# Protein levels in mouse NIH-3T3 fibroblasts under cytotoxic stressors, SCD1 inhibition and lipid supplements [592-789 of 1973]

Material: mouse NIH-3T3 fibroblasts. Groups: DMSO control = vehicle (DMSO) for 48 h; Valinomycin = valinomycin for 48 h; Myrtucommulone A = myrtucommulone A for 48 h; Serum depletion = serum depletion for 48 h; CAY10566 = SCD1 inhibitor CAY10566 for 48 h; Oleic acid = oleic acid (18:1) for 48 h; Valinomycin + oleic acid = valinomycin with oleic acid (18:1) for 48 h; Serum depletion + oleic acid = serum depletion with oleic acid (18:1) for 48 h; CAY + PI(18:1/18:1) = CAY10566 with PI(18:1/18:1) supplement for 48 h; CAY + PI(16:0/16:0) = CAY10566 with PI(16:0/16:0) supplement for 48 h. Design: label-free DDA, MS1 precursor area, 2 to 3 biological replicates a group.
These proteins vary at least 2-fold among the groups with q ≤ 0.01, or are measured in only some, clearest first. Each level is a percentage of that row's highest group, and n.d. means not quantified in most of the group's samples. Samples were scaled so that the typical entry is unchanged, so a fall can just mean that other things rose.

| Gene | Accession | DMSO control | Valinomycin | Myrtucommulone A | Serum depletion | CAY10566 | Oleic acid | Valinomycin + oleic acid | Serum depletion + oleic acid | CAY + PI(18:1/18:1) | CAY + PI(16:0/16:0) |
| --- | --- | --- | --- | --- | --- | --- | --- | --- | --- | --- | --- |
| Dnajb11 | Q99KV1 | 78 | 66 | 81 | 82 | 89 | n.d. | 19 | 100 | 80 | 59 |
| Mia3 | Q8BI84 | 39 | n.d. | 48 | 100 | 21 | 38 | 45 | 99 | 47 | 32 |
| Eps8l2 | Q99K30 | 79 | 75 | 34 | 100 | 29 | 54 | 19 | 50 | 29 | 21 |
| Tcea1 | P10711 | 65 | 91 | 93 | 51 | 100 | 26 | 87 | 47 | 79 | 83 |
| Nol12 | Q8BG17 | n.d. | 100 | n.d. | 35 | 33 | n.d. | 51 | 17 | 59 | 55 |
| Tsg101 | Q61187 | 33 | 61 | 81 | 41 | n.d. | 27 | n.d. | 12 | 80 | 100 |
| Pdia5 | Q921X9 | 30 | 47 | 27 | 62 | 30 | 10 | 11 | 100 | 42 | 35 |
| Cd9 | P40240 | 46 | n.d. | 53 | 100 | 22 | 48 | 35 | 30 | n.d. | 7 |
| Actr10 | Q9QZB7 | 56 | 29 | 100 | 95 | n.d. | 28 | n.d. | 69 | 26 | 17 |
| Ubxn1 | Q922Y1 | 91 | 98 | 26 | 81 | 63 | 83 | 49 | 100 | 75 | 42 |
| Arfgap2 | Q99K28 | 93 | 69 | 20 | 100 | 19 | 90 | 78 | 52 | 74 | 18 |
| Cfdp1 | O88271 | 71 | 25 | 31 | 61 | 97 | 61 | n.d. | 63 | 100 | 89 |
| Chp1 | P61022 | 26 | 100 | 97 | 42 | 57 | 19 | 29 | 31 | 56 | 52 |
| Zpr1 | Q62384 | 54 | n.d. | 100 | 17 | 29 | n.d. | n.d. | n.d. | 13 | 43 |
| Mtdh | Q80WJ7 | 57 | 65 | 76 | 100 | 24 | 67 | 100 | 78 | 63 | 50 |
| Polr1c | P52432 | 93 | 29 | n.d. | 20 | 100 | n.d. | n.d. | 21 | 85 | 88 |
| Gatad2b | Q8VHR5 | 92 | 38 | 61 | 77 | 85 | 88 | 27 | 88 | 100 | 98 |
| Eif5 | P59325 | 50 | 100 | 96 | 33 | 78 | 72 | 95 | 57 | 82 | 80 |
| Lrpprc | Q6PB66 | 52 | 23 | 26 | 90 | 54 | 33 | 27 | 100 | 61 | 82 |
| Psph | Q99LS3 | 39 | 59 | 59 | 22 | 100 | 30 | 51 | 27 | 76 | 83 |
| Akap8 | Q9DBR0 | 65 | 47 | 43 | 100 | 54 | 21 | 16 | 71 | 42 | 65 |
| Kpna3 | O35344 | 100 | 29 | 14 | 29 | 76 | 80 | 56 | 76 | 59 | 78 |
| Galk1 | Q9R0N0 | 100 | 42 | 25 | 69 | 70 | 92 | 51 | 85 | 74 | 64 |
| Pwp1 | Q99LL5 | 100 | 72 | n.d. | 60 | 18 | 88 | n.d. | 67 | 16 | 81 |
| Mmgt1 | Q8K273 | 9 | 71 | n.d. | 18 | n.d. | n.d. | 100 | n.d. | n.d. | 14 |
| Pds5b | Q4VA53 | 73 | 34 | 29 | 76 | 67 | 100 | 39 | 66 | 67 | 46 |
| Ndc1 | Q8VCB1 | 100 | 18 | 59 | 65 | 25 | 46 | 27 | 37 | 69 | 42 |
| Dynll1 | P63168 | 70 | n.d. | n.d. | 84 | 100 | n.d. | n.d. | 18 | 26 | 21 |
| Smchd1 | Q6P5D8 | 64 | 28 | 38 | 100 | 32 | 26 | 13 | 39 | 29 | 39 |
| Rpa2 | Q62193 | 99 | 26 | 24 | 82 | 61 | 35 | 65 | 52 | 43 | 100 |
| Zc3h11a | Q6NZF1 | 41 | 17 | 53 | 98 | 100 | 31 | 39 | 68 | 64 | 78 |
| Atp5pd | Q9DCX2 | 74 | 32 | 42 | 89 | 91 | 100 | 32 | 86 | 60 | 69 |
| Eppk1 | Q8R0W0 | 95 | 80 | 85 | 79 | 28 | 36 | 100 | 24 | 35 | 75 |
| Stxbp3 | Q60770 | 6 | 9 | 38 | 8 | 90 | 100 | n.d. | 18 | 8 | 7 |
| Rpl30 | P62889 | 41 | 78 | 80 | 58 | 93 | 20 | 100 | 42 | 51 | 74 |
| Mrps35 | Q8BJZ4 | 79 | 18 | n.d. | 91 | n.d. | n.d. | n.d. | 74 | 100 | 63 |
| Epb41l2 | O70318 | 78 | 56 | 33 | 66 | 83 | 100 | 41 | 82 | 80 | 94 |
| Grhpr | Q91Z53 | 26 | 28 | 42 | 17 | 100 | n.d. | 50 | 62 | n.d. | 61 |
| Ubqln1 | Q8R317 | 27 | 100 | 74 | 63 | 50 | 10 | 82 | 46 | 21 | 53 |
| Rwdd1 | Q9CQK7 | 37 | 38 | n.d. | 24 | 96 | 42 | n.d. | 42 | 100 | 57 |
| Slc1a5 | P51912 | 83 | 36 | 100 | 18 | 29 | 29 | 72 | 16 | 74 | 88 |
| Macf1 | Q9QXZ0 | 100 | n.d. | 12 | 45 | 25 | n.d. | n.d. | 52 | 73 | 81 |
| Hpcal1 | P62748 | 10 | n.d. | 100 | 5 | 12 | n.d. | 33 | 15 | n.d. | 9 |
| Sltm | Q8CH25 | 26 | 17 | 54 | 40 | 100 | 20 | 39 | 38 | 36 | 23 |
| Ncoa5 | Q91W39 | 89 | 37 | 16 | 60 | 86 | 66 | 22 | 59 | 100 | 61 |
| Ccdc88a | Q5SNZ0 | 20 | 34 | n.d. | 44 | 61 | 82 | n.d. | 38 | 100 | 61 |
| Copg1 | Q9QZE5 | 54 | 69 | 91 | 72 | 63 | 31 | 33 | 100 | 69 | 66 |
| Srsf4 | Q8VE97 | 72 | 56 | 54 | 46 | 68 | 56 | 32 | 100 | 66 | 25 |
| Nsfl1c | Q9CZ44 | 64 | 98 | 92 | 66 | 28 | 81 | 100 | 75 | 42 | 39 |
| Nol6 | Q8R5K4 | 30 | 26 | 40 | 22 | n.d. | 27 | 100 | 22 | 21 | 17 |
| Nherf1 | P70441 | 48 | 74 | 100 | 70 | 66 | 51 | 99 | n.d. | 18 | 94 |
| Huwe1 | Q7TMY8 | 88 | 46 | 81 | 72 | n.d. | 100 | 23 | 89 | 58 | 50 |
| Cox5a | P12787 | 75 | 25 | 41 | 79 | 78 | 100 | 39 | 85 | 77 | 68 |
| Ptpn23 | Q6PB44 | 40 | 98 | 63 | 100 | 83 | 21 | 81 | 76 | 40 | 20 |
| Ctsa | P16675 | 84 | 36 | n.d. | 77 | 52 | 83 | 27 | 100 | 85 | 60 |
| Naa15 | Q80UM3 | 54 | 61 | 52 | 61 | 56 | 23 | 74 | 100 | 77 | 65 |
| Nbr1 | P97432 | n.d. | n.d. | 100 | 5 | n.d. | n.d. | n.d. | 8 | 7 | n.d. |
| Atp6v1e1 | P50518 | 73 | 58 | 24 | 84 | 41 | 74 | 44 | 100 | 62 | 52 |
| Nifk | Q91VE6 | 75 | 83 | 29 | 31 | 55 | 100 | 34 | 30 | 69 | 93 |
| Nup35 | Q8R4R6 | 21 | 35 | 78 | 90 | 100 | 31 | 90 | 80 | 23 | 39 |
| Glmp | Q9JHJ3 | 70 | n.d. | 87 | 76 | 46 | 22 | 68 | 100 | 51 | 53 |
| Kgd4 | Q9CQX8 | 67 | n.d. | n.d. | 68 | 100 | 97 | n.d. | 43 | 55 | 15 |
| Ugp2 | Q91ZJ5 | 97 | 42 | 59 | 100 | 69 | 36 | 34 | 87 | 30 | 62 |
| Ak4 | Q9WUR9 | 70 | 25 | 36 | 78 | 79 | 100 | 14 | 29 | 66 | 34 |
| Ttll12 | Q3UDE2 | 55 | 33 | 35 | 28 | 47 | 68 | 42 | 100 | 80 | 55 |
| Hgs | Q99LI8 | n.d. | 71 | 94 | 22 | 78 | 100 | n.d. | 84 | 42 | 72 |
| Nr3c1 | P06537 | 100 | 30 | n.d. | 29 | n.d. | 15 | n.d. | 43 | n.d. | 15 |
| Cox5b | P19536 | 65 | 38 | 30 | 89 | 82 | 100 | 41 | 90 | 49 | 73 |
| Rangap1 | P46061 | 52 | 57 | 52 | 21 | 70 | 42 | 52 | 23 | 78 | 100 |
| Ppp3ca | P63328 | 97 | 37 | 51 | 80 | 65 | 24 | 30 | 100 | 57 | 79 |
| Dcakd | Q8BHC4 | 71 | 16 | 100 | 21 | n.d. | n.d. | n.d. | 18 | 23 | 52 |
| Snx3 | O70492 | 28 | 58 | 35 | 62 | 39 | 89 | 100 | 50 | 37 | 28 |
| Etf1 | Q8BWY3 | 27 | 84 | 89 | 42 | 56 | 52 | n.d. | 70 | 100 | 35 |
| Rbpj | P31266 | 32 | 65 | 66 | 9 | 56 | 46 | 100 | 20 | 39 | 52 |
| Hk2 | O08528 | 13 | 25 | 99 | n.d. | 21 | n.d. | 39 | n.d. | 36 | 100 |
| Son | Q9QX47 | 78 | 100 | 82 | 76 | 41 | 25 | 89 | 32 | 37 | 85 |
| Bop1 | P97452 | 75 | 68 | 51 | 56 | 100 | 32 | 26 | 41 | 60 | 67 |
| Rhoc | Q62159 | 34 | 21 | 89 | 48 | 100 | 70 | 55 | 40 | 76 | 50 |
| Get3 | O54984 | 50 | 100 | 78 | 57 | 29 | 39 | 88 | 76 | 45 | 43 |
| Sdcbp | O08992 | 75 | 76 | 100 | 76 | 26 | 56 | 49 | 53 | 24 | 46 |
| Exosc3 | Q7TQK4 | n.d. | n.d. | n.d. | 65 | 91 | n.d. | n.d. | 100 | 17 | 50 |
| Polr2b | Q8CFI7 | 71 | n.d. | n.d. | 76 | 100 | 65 | n.d. | 26 | 80 | 17 |
| Nptn | P97300 | 73 | 35 | 62 | 79 | 69 | 100 | 84 | 99 | 66 | 28 |
| Ldhb | P16125 | 100 | 29 | 50 | 74 | 74 | 52 | 23 | 70 | 48 | 33 |
| Fam136a | Q9CR98 | 36 | 60 | 42 | 34 | 15 | n.d. | 100 | 34 | 53 | 75 |
| Abhd14b | Q8VCR7 | 49 | 15 | n.d. | 21 | 18 | n.d. | n.d. | 100 | 28 | n.d. |
| Znf326 | O88291 | 53 | 42 | n.d. | 100 | n.d. | 33 | 19 | 53 | 18 | 41 |
| Ogdh | Q60597 | 80 | 34 | 39 | 90 | 53 | 81 | 59 | 100 | 69 | 69 |
| Zranb2 | Q9R020 | 56 | 17 | 73 | 49 | 100 | 96 | n.d. | 56 | 61 | 16 |
| Sfr1 | Q8BP27 | 86 | 95 | 21 | 63 | 96 | 75 | 100 | 49 | 62 | 29 |
| Pgrmc1 | O55022 | 70 | 86 | 98 | 66 | 76 | 83 | 96 | 100 | 32 | 55 |
| Ssr1 | Q9CY50 | 20 | 21 | 59 | 38 | n.d. | n.d. | 100 | 79 | 93 | 91 |
| Hars1 | Q61035 | 44 | 65 | 35 | 26 | 70 | 76 | 100 | 48 | 40 | 79 |
| Copz1 | P61924 | 86 | 49 | 49 | 27 | 39 | 75 | 21 | 100 | 53 | 42 |
| Vps29 | Q9QZ88 | 58 | 14 | 31 | 100 | 55 | 90 | 28 | 70 | 39 | n.d. |
| Dcps | Q9DAR7 | 100 | 39 | 63 | 70 | 68 | 90 | 28 | 53 | 80 | 59 |
| Sec31a | Q3UPL0 | 49 | 66 | 86 | 71 | 29 | 51 | 41 | 100 | 66 | 57 |
| Scyl1 | Q9EQC5 | 62 | 39 | 91 | 73 | 68 | 19 | 56 | 86 | 100 | 97 |
| Dek | Q7TNV0 | 29 | 32 | 55 | 100 | 43 | 95 | 80 | 85 | 80 | 76 |
| Pum3 | Q8BKS9 | 38 | 40 | n.d. | 30 | n.d. | 14 | n.d. | 60 | 100 | 19 |
| Tubb1 | A2AQ07 | 21 | 45 | 100 | 7 | 28 | 27 | 85 | 9 | 22 | 37 |
| Irf3 | P70671 | 99 | 65 | 100 | 88 | n.d. | 25 | 24 | 35 | n.d. | 17 |
| Bud31 | Q6PGH1 | 46 | 100 | n.d. | 58 | 95 | 52 | 22 | 60 | 53 | 53 |
| Decr1 | Q9CQ62 | 100 | 49 | 63 | 61 | 54 | 18 | 56 | 87 | 14 | 74 |
| Rpl22l1 | Q9D7S7 | 35 | 79 | 100 | 53 | n.d. | 36 | n.d. | 43 | 13 | 49 |
| Pnp | P23492 | 100 | 80 | 27 | 64 | 29 | 33 | 68 | 73 | 42 | 80 |
| Srfbp1 | Q9CZ91 | n.d. | 39 | n.d. | 10 | n.d. | 13 | 100 | n.d. | n.d. | 20 |
| Acot2 | Q9QYR9 | n.d. | n.d. | n.d. | 15 | 83 | n.d. | n.d. | 28 | 76 | 100 |
| Itgav | P43406 | 80 | n.d. | 34 | 58 | 79 | 15 | n.d. | 100 | 96 | 80 |
| Znrd2 | P56873 | 42 | 100 | 25 | 36 | 50 | 33 | 97 | 22 | 32 | 48 |
| Tjap1 | Q9DCD5 | 24 | 39 | 100 | 31 | 70 | 56 | 15 | n.d. | 36 | 40 |
| Slc2a1 | P17809 | 40 | 50 | 100 | 34 | 38 | 34 | 51 | 19 | 34 | 43 |
| Luc7l2 | Q7TNC4 | 80 | 100 | 95 | 96 | 56 | 59 | 44 | 28 | 50 | 35 |
| Scp2 | P32020 | 60 | 34 | 53 | 100 | 34 | 50 | 27 | 95 | 28 | 34 |
| Scarb2 | O35114 | 45 | 80 | 20 | 72 | 47 | n.d. | n.d. | 100 | 57 | 25 |
| Ifitm3 | Q9CQW9 | 100 | n.d. | n.d. | 58 | 22 | 91 | n.d. | 33 | 17 | 26 |
| Rbbp9 | O88851 | 63 | 42 | n.d. | 70 | 57 | 89 | 13 | 100 | 74 | 53 |
| Mrpl46 | Q9EQI8 | 100 | n.d. | n.d. | 24 | 64 | 17 | n.d. | 22 | n.d. | 85 |
| Add3 | Q9QYB5 | 64 | 29 | 41 | 100 | 58 | 61 | 29 | 83 | 63 | 44 |
| Pfkl | P12382 | 20 | 33 | 100 | 31 | 37 | 26 | 47 | 28 | 40 | 39 |
| Usp5 | P56399 | 74 | 49 | 42 | 61 | 48 | 70 | 32 | 100 | 73 | 71 |
| Abcf3 | Q8K268 | 100 | 44 | n.d. | 47 | 11 | 77 | 83 | 58 | 58 | 67 |
| Shmt2 | Q9CZN7 | 57 | 35 | 49 | 64 | 100 | 48 | 34 | 51 | 84 | 85 |
| Spag7 | Q7TNE3 | 100 | 84 | 35 | 70 | 16 | 40 | 29 | 38 | 79 | 34 |
| Mvd | Q99JF5 | 19 | n.d. | n.d. | 52 | 50 | n.d. | n.d. | 32 | 100 | 60 |
| Cyrib | Q921M7 | 64 | 100 | 24 | 60 | 49 | 23 | 42 | 69 | 67 | 68 |
| Map1lc3b | Q9CQV6 | 16 | 13 | 100 | 24 | 22 | 21 | 22 | 21 | 21 | 14 |
| Znf622 | Q91VY9 | 61 | 100 | 67 | 56 | 69 | n.d. | 48 | 60 | 16 | 100 |
| Gorab | Q8BRM2 | 77 | 43 | 39 | 74 | 70 | 96 | 100 | 68 | 26 | 63 |
| Gsk3b | Q9WV60 | 68 | 41 | 46 | 77 | 41 | 62 | 33 | 24 | 100 | 90 |
| Pgm3 | Q9CYR6 | 20 | 84 | 66 | 13 | 12 | n.d. | 100 | 11 | n.d. | 21 |
| Ap1s1 | P61967 | 74 | n.d. | 16 | 59 | n.d. | 100 | n.d. | 99 | 16 | n.d. |
| Vwa5a | Q99KC8 | 62 | 38 | 45 | 88 | 29 | 63 | 39 | 100 | 43 | 42 |
| Mfap1b | C0HKD9 | 61 | 100 | 20 | 82 | 83 | 68 | 97 | 74 | 59 | 64 |
| Cpt1a | P97742 | 31 | n.d. | n.d. | 34 | 16 | 84 | n.d. | 100 | n.d. | n.d. |
| Sdf2l1 | Q9ESP1 | 43 | 75 | 66 | 35 | 18 | n.d. | 100 | 56 | 23 | 20 |
| Tmpo | Q61033 | 43 | 24 | 48 | 52 | 100 | 27 | 26 | 29 | 41 | 58 |
| Dnajc2 | P54103 | n.d. | 100 | n.d. | 49 | 62 | n.d. | 39 | 19 | 56 | 69 |
| Bin1 | O08539 | 51 | 23 | 25 | 71 | 42 | 100 | 32 | 57 | 32 | 33 |
| Npc1 | O35604 | 44 | 100 | 59 | 42 | 23 | 33 | 80 | 36 | 66 | 20 |
| Trim47 | Q8C0E3 | 68 | 40 | 73 | 62 | 31 | 46 | 22 | 100 | 96 | 53 |
| Stard5 | Q9EPQ7 | n.d. | 15 | n.d. | 13 | 62 | n.d. | n.d. | 35 | 58 | 100 |
| Pwp2 | Q8BU03 | 24 | 33 | 33 | 19 | 31 | 26 | 100 | 18 | 31 | 88 |
| Prkaa1 | Q5EG47 | 69 | 34 | 31 | 100 | 42 | 73 | 31 | 68 | 78 | 57 |
| Rabac1 | Q9Z0S9 | n.d. | n.d. | 100 | 15 | n.d. | n.d. | n.d. | 28 | 12 | 11 |
| Rab31 | Q921E2 | n.d. | n.d. | n.d. | 100 | n.d. | n.d. | n.d. | 3 | n.d. | n.d. |
| Rbm39 | Q8VH51 | 89 | 52 | 46 | 80 | 98 | 87 | 35 | 37 | 100 | 75 |
| Bub3 | Q9WVA3 | 98 | 76 | 24 | 81 | 87 | 61 | 56 | 55 | 100 | 98 |
| Cav1 | P49817 | 40 | 69 | 100 | 81 | 58 | 88 | 46 | 49 | 64 | 18 |
| Cops2 | P61202 | 68 | 80 | 85 | 100 | 82 | 23 | n.d. | 93 | 92 | 67 |
| Cnot2 | Q8C5L3 | 58 | 23 | 38 | 50 | 73 | 76 | n.d. | 100 | 71 | 48 |
| Atp5pb | Q9CQQ7 | 14 | n.d. | 55 | 100 | n.d. | n.d. | n.d. | 56 | n.d. | n.d. |
| Copb1 | Q9JIF7 | 53 | 63 | 32 | 65 | 27 | 29 | 36 | 100 | 53 | 43 |
| Acot7 | Q91V12 | 76 | 61 | 33 | 83 | 80 | 75 | 53 | 95 | 90 | 100 |
| Asah1 | Q9WV54 | 17 | n.d. | n.d. | 62 | n.d. | n.d. | n.d. | 98 | 100 | 50 |
| Flot2 | Q60634 | 72 | 23 | 40 | 100 | 55 | 82 | 93 | 80 | 32 | 20 |
| Exoc8 | Q6PGF7 | 35 | n.d. | n.d. | 66 | 27 | 17 | n.d. | 100 | 28 | n.d. |
| Irf2bp2 | E9Q1P8 | 88 | 36 | 47 | 95 | 65 | 100 | 27 | 22 | 52 | 61 |
| Timm8b | P62077 | 36 | 100 | n.d. | 23 | 43 | 30 | 62 | 14 | 27 | n.d. |
| Cops8 | Q8VBV7 | 82 | 79 | 34 | 54 | 79 | 72 | 68 | 72 | 100 | 73 |
| Tor1aip1 | Q921T2 | 85 | 73 | 51 | 78 | 59 | 74 | 47 | 100 | 58 | 22 |
| Thrap3 | Q569Z6 | 51 | 61 | 100 | 75 | 35 | 62 | 62 | 43 | 21 | 57 |
| Grwd1 | Q810D6 | 74 | 71 | 68 | 66 | 83 | 21 | 34 | 48 | 78 | 100 |
| Wars1 | P32921 | 54 | 61 | 100 | 38 | 90 | 46 | 41 | 53 | 79 | 85 |
| Prdx1 | P35700 | 35 | 66 | 100 | 35 | 54 | 40 | 55 | 39 | 38 | 48 |
| Znf593 | Q9DB42 | n.d. | n.d. | n.d. | 6 | 14 | 100 | n.d. | n.d. | n.d. | n.d. |
| Oxct1 | Q9D0K2 | 83 | 38 | 46 | 93 | 57 | 57 | 35 | 100 | 76 | 86 |
| Spr | Q64105 | 71 | 71 | 45 | 17 | 94 | 54 | 35 | 66 | 100 | 48 |
| Slc25a13 | Q9QXX4 | 32 | n.d. | n.d. | 100 | n.d. | n.d. | n.d. | 80 | 14 | 40 |
| Gas2 | P11862 | 29 | 19 | 8 | 15 | 19 | 22 | 13 | 12 | 24 | 100 |
| Acadsb | Q9DBL1 | 12 | 100 | n.d. | 75 | n.d. | n.d. | n.d. | 81 | 48 | 49 |
| Ube2g1 | P62254 | n.d. | 61 | n.d. | n.d. | 78 | 98 | 100 | 20 | 62 | 68 |
| Asl | Q91YI0 | 67 | 57 | 32 | 100 | 35 | 40 | 31 | 36 | 15 | 41 |
| Gabarap | Q9DCD6 | 37 | 23 | 100 | 11 | n.d. | 56 | 22 | 15 | n.d. | 33 |
| Cep55 | Q8BT07 | 75 | 30 | 24 | 20 | n.d. | n.d. | n.d. | 31 | 23 | 100 |
| Sec23a | Q01405 | 51 | 20 | 47 | 100 | 61 | 64 | 17 | 84 | 53 | 61 |
| Smap1 | Q91VZ6 | 100 | 31 | n.d. | 13 | 18 | 17 | n.d. | 14 | 12 | 11 |
| Lamb1 | P02469 | 64 | 50 | 32 | 70 | 79 | 50 | 39 | 47 | 74 | 100 |
| Got1 | P05201 | 36 | 85 | 100 | 40 | 68 | 39 | 75 | 40 | 64 | 64 |
| Hook3 | Q8BUK6 | 71 | 39 | 85 | 57 | 22 | 93 | 55 | 100 | 33 | 36 |
| Ckap5 | A2AGT5 | 100 | 54 | 30 | 62 | 23 | 47 | 35 | 44 | 34 | 54 |
| Cyb5r1 | Q9DB73 | 20 | 64 | 100 | 29 | 16 | 32 | 24 | 34 | 37 | 53 |
| Prkar2b | P31324 | 60 | 57 | 31 | 80 | 40 | 100 | 74 | 93 | 99 | 56 |
| Samhd1 | Q60710 | 44 | 13 | n.d. | 28 | 21 | 11 | n.d. | 29 | 66 | 100 |
| Apex1 | P28352 | 47 | 35 | 37 | 42 | 100 | 31 | 23 | 37 | 45 | 84 |
| Map1s | Q8C052 | 80 | 55 | 26 | 83 | 57 | 51 | n.d. | 100 | 53 | 65 |
| Ddx39a | Q8VDW0 | 45 | 59 | 42 | 62 | 64 | 29 | 100 | 56 | 84 | 60 |
| Ppp6c | Q9CQR6 | n.d. | 100 | n.d. | 19 | 25 | n.d. | 25 | 20 | n.d. | 17 |
| Uso1 | Q9Z1Z0 | 39 | 41 | 58 | 58 | 33 | 53 | 74 | 100 | 72 | 45 |
| Slc25a4 | P48962 | 74 | 29 | 100 | 76 | n.d. | 41 | 55 | 70 | 24 | 82 |
| Ilkap | Q8R0F6 | 19 | 18 | 15 | 53 | 22 | 24 | 100 | 52 | 55 | 46 |
| Rap1a | P62835 | 14 | 56 | 51 | 53 | 100 | 47 | n.d. | 22 | 79 | 54 |
| Snx4 | Q91YJ2 | 15 | 51 | n.d. | 42 | n.d. | n.d. | n.d. | 100 | 23 | 39 |
| Hadh | Q61425 | 77 | 38 | 28 | 92 | 64 | 83 | 36 | 100 | 61 | 57 |
| Tnpo1 | Q8BFY9 | 100 | 59 | 92 | 74 | 96 | 22 | 80 | 61 | 86 | 83 |
| Sec62 | Q8BU14 | 47 | 75 | 100 | 28 | 32 | 67 | 56 | 53 | 16 | 44 |
| Erp44 | Q9D1Q6 | 38 | 34 | 86 | 58 | 49 | 19 | 52 | 43 | 100 | 20 |
| Rsu1 | Q01730 | 80 | 100 | 18 | 99 | 91 | 77 | 86 | 94 | 90 | 99 |